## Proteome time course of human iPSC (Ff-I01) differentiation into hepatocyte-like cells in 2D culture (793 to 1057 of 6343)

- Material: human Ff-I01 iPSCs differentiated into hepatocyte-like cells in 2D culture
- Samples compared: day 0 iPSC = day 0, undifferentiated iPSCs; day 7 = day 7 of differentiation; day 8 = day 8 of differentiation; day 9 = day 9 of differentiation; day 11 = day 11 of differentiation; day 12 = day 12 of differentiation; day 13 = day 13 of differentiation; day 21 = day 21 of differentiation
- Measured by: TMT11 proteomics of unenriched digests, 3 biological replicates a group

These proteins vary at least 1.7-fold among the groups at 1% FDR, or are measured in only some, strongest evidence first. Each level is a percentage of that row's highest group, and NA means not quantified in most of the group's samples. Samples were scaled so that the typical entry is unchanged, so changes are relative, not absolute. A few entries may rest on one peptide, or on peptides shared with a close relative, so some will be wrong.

gene_name	day 0 iPSC	day 7	day 8	day 9	day 11	day 12	day 13	day 21
GNG2	54	76	82	98	100	81	56	9
DLGAP5	100	14	16	21	12	9	8	7
FAHD1	13	16	20	18	25	28	37	100
PYCR1	18	16	16	12	22	41	59	100
C19orf12	15	10	10	12	14	20	26	100
SERPING1	15	9	8	9	9	14	27	100
MCFD2	15	26	26	22	25	30	32	100
CWC27	79	100	78	69	49	31	28	16
DCUN1D5	100	94	87	79	54	46	34	12
NAV1	100	23	24	27	14	11	10	13
ZNF268	100	44	38	36	27	22	21	11
PTK2B	2	1	2	3	6	11	29	100
NAA40	100	66	74	71	48	34	23	11
SLC12A7	15	19	20	22	40	62	81	100
CEMIP2	12	18	21	22	25	30	39	100
QSER1	100	26	26	29	28	20	19	13
ORC3	91	100	95	86	61	45	31	17
LRRC59	9	47	46	32	33	45	52	100
SLC38A10	14	23	28	32	50	79	95	100
POGLUT3	14	23	30	38	72	85	100	55
USP13	100	41	36	35	28	25	23	14
SMC6	67	100	90	79	59	45	32	14
AKAP12	100	15	20	25	56	45	45	26
CD44	19	9	6	6	7	11	16	100
LRRC4B	16	14	12	12	15	21	28	100
GPX7	12	19	17	17	19	18	29	100
SMC4	100	31	28	36	26	20	16	8
RMI1	100	40	37	43	28	19	20	10
RBBP4	93	100	84	76	53	37	34	19
NSMCE3	58	100	94	83	56	42	32	15
PNKD	14	16	19	20	26	30	35	100
FRZB	7	44	88	100	58	29	30	45
POLE4	100	55	51	50	36	20	16	10
PRPS1	100	19	20	20	17	16	12	11
SUCLG1	11	27	29	30	38	40	48	100
CPE	8	59	37	33	43	34	43	100
FGFR4	13	15	22	42	76	91	100	23
ADAM9	12	21	29	25	45	86	100	93
SAMHD1	59	9	15	20	17	12	11	100
TCAF1	23	15	15	17	19	24	30	100
TTI2	100	33	38	32	26	22	16	10
BARD1	100	71	80	69	43	34	20	11
SLC29A3	10	28	35	40	48	56	66	100
ANLN	100	47	68	71	31	15	15	14
ITGA3	12	15	14	18	32	61	84	100
EHD1	21	15	19	33	59	94	97	100
NFYC	100	54	45	48	45	36	32	16
TOM1	21	16	20	23	31	39	60	100
TOR1AIP1	13	38	36	32	36	48	52	100
PEBP1	49	8	8	11	14	20	28	100
NUSAP1	100	68	75	83	41	19	17	15
AIF1L	100	36	33	37	20	14	13	12
CDCA3	100	29	33	47	35	19	21	10
GALK1	18	11	10	9	12	20	23	100
MCC	17	92	98	100	78	71	59	17
PAPOLG	100	87	84	80	48	32	28	15
CHDH	13	14	14	15	25	33	44	100
MPZL2	6	9	13	26	65	81	93	100
RHOBTB3	13	92	100	90	64	52	45	21
PRIM2	100	25	27	24	18	12	9	11
CHTF18	100	35	45	37	35	22	18	11
PCBD1	11	34	65	92	100	64	51	42
NEFM	37	100	49	29	13	9	12	16
EPS8L2	7	8	10	16	16	21	28	100
SPRYD7	11	21	25	21	24	40	55	100
SORBS1	43	17	15	13	12	13	15	100
SV2A	100	50	50	36	24	27	29	9
GAP43	100	10	8	9	7	5	6	4
SVIL	16	22	24	30	44	52	59	100
TDRP	100	25	27	27	21	18	15	12
UTRN	12	15	20	28	58	77	100	58
KCT2	16	14	14	12	27	46	56	100
MYORG	11	51	56	52	65	93	100	73
RUVBL1	100	69	61	60	43	34	31	16
HADHA	14	21	25	21	24	32	37	100
IKBIP	13	32	32	28	29	46	66	100
CDC123	100	44	36	31	21	16	14	16
HEXA	13	16	20	32	44	46	55	100
CDC7	100	44	62	43	26	16	14	10
VAMP8	16	100	85	79	53	40	46	75
CD63	11	32	29	38	53	73	100	97
HIKESHI	100	23	17	16	13	12	10	6
HEXB	12	16	20	32	44	44	50	100
PIPOX	100	36	21	12	6	5	7	37
ANTXR2	12	19	23	28	41	53	85	100
SEC24D	50	14	17	21	38	53	72	100
FAR2	23	8	8	6	7	8	6	100
PRKCZ	24	16	19	23	53	85	100	63
EIF2AK4	100	17	20	27	30	31	25	13
UBR7	100	30	30	36	24	15	13	10
GFPT2	100	17	19	16	12	11	9	12
S100A10	9	68	62	75	78	93	100	53
LEFTY1	5	100	72	65	43	32	29	17
CAMKV	100	7	7	7	8	6	8	9
CBS	100	40	38	38	23	14	12	41
PTPRF	14	18	20	22	51	87	100	61
ACSM3	29	12	15	23	47	81	100	100
SERPINA5	6	8	8	7	10	37	55	100
ACTN4	49	16	17	34	61	95	100	25
CYB5R2	100	36	31	28	17	14	13	11
JCAD	11	100	49	24	30	53	64	21
PAOX	14	12	10	9	12	20	33	100
EHD4	38	13	15	14	14	14	16	100
PRCP	15	14	17	28	55	77	93	100
HERPUD1	8	24	23	21	34	70	100	87
APOBEC3C	72	100	87	64	30	19	15	32
ITM2B	11	13	12	13	39	64	100	41
ALDH3A2	10	31	27	16	13	21	29	100
HS2ST1	16	22	27	28	45	79	100	68
GPR180	8	31	31	25	24	27	34	100
ZWILCH	100	24	22	24	19	13	13	13
BCAP29	14	34	37	42	47	70	83	100
ITPK1	100	20	19	17	15	17	18	13
CBX5	100	63	60	72	59	43	39	15
SIRT1	100	59	49	54	42	29	23	13
ATP1A2	100	5	5	4	4	5	7	3
LRRC1	12	16	24	29	70	88	100	79
DOP1B	38	12	15	21	22	27	30	100
CRYZ	27	17	20	22	31	40	47	100
SLC1A4	10	13	15	14	10	19	33	100
GOLGA4	22	19	24	27	47	59	74	100
SCPEP1	100	67	67	82	75	61	61	14
SLC7A7	7	10	14	26	45	72	100	53
RPA1	100	57	53	60	50	33	27	11
CENPL	77	100	91	85	91	59	50	13
UGP2	100	13	12	13	13	13	15	38
CRYL1	8	5	4	5	9	14	17	100
MEIS1	9	86	88	100	63	42	40	12
NPC1L1	13	19	23	27	37	54	78	100
TBCD	100	27	28	27	25	26	22	12
SEC61B	12	43	54	47	55	66	81	100
SEC23A	21	14	21	24	32	39	47	100
AGRN	12	26	34	54	99	100	78	30
SPPL2A	5	32	28	35	33	37	46	100
RHOF	9	24	27	21	23	39	65	100
TPST1	8	36	36	19	21	44	60	100
WDFY3	11	26	24	27	24	33	47	100
ESRRG	14	17	53	100	71	36	26	12
CHEK2	100	29	24	23	22	16	11	15
ETFA	13	19	21	19	34	46	61	100
SLC25A16	10	18	21	25	38	49	83	100
INA	30	100	60	38	16	13	12	11
KDELR3	9	8	9	9	11	14	23	100
FGFR3	27	34	38	51	100	95	93	17
RFC4	100	58	59	54	47	35	31	18
MMP15	11	34	30	29	43	70	100	44
OCLN	12	45	62	55	72	77	100	88
SYNGR1	10	14	17	16	22	27	47	100
DERL1	9	41	47	33	38	47	47	100
ZNF195	100	91	73	85	53	36	24	10
NSMCE4A	77	100	89	81	68	44	37	16
GPRC5C	10	34	27	29	41	58	69	100
ZNF532	100	90	67	62	43	26	20	9
FLNB	15	52	52	51	62	62	76	100
FHL1	100	16	13	13	8	10	9	9
ABCD3	11	14	15	11	17	30	36	100
MGST2	9	97	100	75	71	80	71	80
MTHFS	16	16	18	16	19	27	31	100
EPHA2	26	100	72	56	16	15	14	20
BORCS6	16	50	52	53	57	63	79	100
SULF2	10	27	42	62	100	94	97	16
LYRM1	20	16	19	18	19	22	28	100
OLFML3	21	8	9	9	10	14	28	100
HASPIN	71	86	79	100	45	25	16	8
SLC49A4	10	66	61	69	58	78	100	82
TMEM87B	14	34	33	29	32	39	45	100
MANF	11	57	46	33	40	44	55	100
P3H2	11	100	80	61	63	61	49	52
DNAJB5	100	97	95	82	62	38	28	17
TEX264	10	36	30	24	27	45	53	100
UBE2E1	100	28	20	19	20	13	10	7
MAN1A2	11	29	30	24	35	47	66	100
MTA1	66	100	87	84	63	51	36	17
HSPBP1	100	27	24	23	21	19	15	12
SNX8	22	17	18	19	18	20	27	100
NCAPH	100	28	26	25	21	15	10	10
MYL4	8	100	77	84	74	49	45	37
TGFB1I1	59	30	22	17	14	16	20	100
SEC62	11	59	57	50	54	69	63	100
EPT1	9	70	100	65	56	60	68	63
NIPSNAP3A	9	23	51	31	37	29	43	100
EPB41L2	49	87	92	100	93	77	72	16
PRDX4	16	17	16	18	29	37	45	100
DNAJC3	13	50	42	34	45	63	87	100
PGPEP1	15	10	10	13	13	23	26	100
ALPL	100	37	34	28	25	27	38	8
RNF121	13	28	31	33	39	51	71	100
S100A13	10	27	36	86	92	90	100	76
LEMD2	12	68	76	59	52	61	63	100
RHOC	10	53	64	55	76	87	100	96
INS	3	57	55	100	63	39	37	6
RBBP7	79	100	77	75	47	34	29	16
KIF15	100	25	24	29	24	18	16	13
B3GAT3	13	45	59	50	52	60	64	100
HPN	4	6	7	9	45	70	100	42
CTSD	12	18	19	26	29	32	47	100
LRP10	9	22	15	13	29	45	75	100
LYSMD3	11	33	36	29	35	58	66	100
ASAH1	11	16	16	23	34	36	45	100
LGALS8	17	11	14	12	24	42	48	100
RFC5	100	54	53	53	46	37	32	19
KDM2B	82	100	84	60	45	40	30	15
ZBTB10	19	100	72	60	58	42	38	24
CDYL	62	100	88	72	58	42	37	18
GOLIM4	14	22	25	26	42	81	100	28
CDS2	28	100	81	73	63	77	58	8
MAP2	100	8	8	11	12	10	15	39
TNFRSF10C	18	99	100	74	23	16	14	89
ATP1B1	13	13	19	25	33	50	51	100
TSR1	100	30	35	35	33	25	20	16
CPN2	8	8	7	7	14	30	100	29
DST	30	18	23	29	59	64	73	100
KIF5A	100	32	20	16	8	7	7	8
FILIP1L	3	6	3	4	8	13	11	100
H1-0	6	70	93	84	80	80	46	100
PCM1	100	35	35	34	25	21	20	16
STMN1	60	88	97	100	79	55	43	10
XPO5	100	42	40	49	40	30	25	13
TBC1D24	17	48	53	50	45	52	56	100
SRPX	6	70	100	99	58	37	17	8
WFIKKN1	47	21	21	26	64	69	100	10
SLC30A1	12	16	23	36	48	49	65	100
KIAA0101	100	14	45	43	16	12	9	9
TMEM192	14	28	29	28	44	60	66	100
CROT	15	100	89	54	28	24	23	46
HAUS4	100	36	36	33	28	23	19	15
TMEM51	12	14	13	18	25	35	55	100
SLC25A44	12	41	49	40	72	78	94	100
NSDHL	11	49	56	41	38	47	62	100
GAS6	25	23	25	32	100	96	98	17
GATA6	10	95	85	100	76	60	29	15
RAD51AP1	100	19	22	21	15	10	11	10
HMGN2	9	87	83	100	76	68	67	21
MDN1	100	51	48	42	39	33	29	15
HSPA5	12	38	33	26	38	45	57	100
VDAC1	15	21	23	24	35	35	42	100
NSMCE2	64	100	82	76	61	44	36	17
MACROH2A2	13	72	81	100	93	94	75	64
TCF7L1	73	100	76	46	22	18	10	7
PRPF40B	100	62	60	55	36	27	25	14
CENPF	100	25	38	40	22	18	15	20
ACTN4	41	19	17	28	45	69	78	100
ORMDL2	15	20	21	23	30	43	42	100
HMGB2	87	64	72	75	100	62	41	11
SDC2	33	15	18	19	24	66	100	43
MAN2A1	22	18	28	28	50	64	78	100
PRXL2B	100	49	38	33	23	18	17	34
CTSZ	13	27	32	47	57	60	76	100
SAP30	70	100	82	80	56	38	32	15
STMN2	100	53	44	70	62	45	35	7
RAB29	14	15	13	12	15	37	39	100
TSPAN9	12	22	28	32	44	81	100	21
ATP6V0D1	16	31	35	34	43	55	72	100
RAI1	17	99	100	91	86	79	74	42
IPO11	100	34	31	37	31	24	20	13
GPM6B	100	49	36	27	18	14	17	4
ITFG1	11	20	23	25	33	44	53	100
ERICH5	11	41	38	30	23	21	29	100
SPINT2	14	43	44	45	63	86	100	46
ABHD5	8	25	32	35	53	50	51	100
PFKM	100	29	31	51	54	42	32	10
C2orf72	12	17	15	17	28	46	74	100
THEM6	9	38	41	26	25	29	29	100
MGAT2	13	28	31	30	34	45	52	100
ZNF131	81	100	83	86	67	49	39	16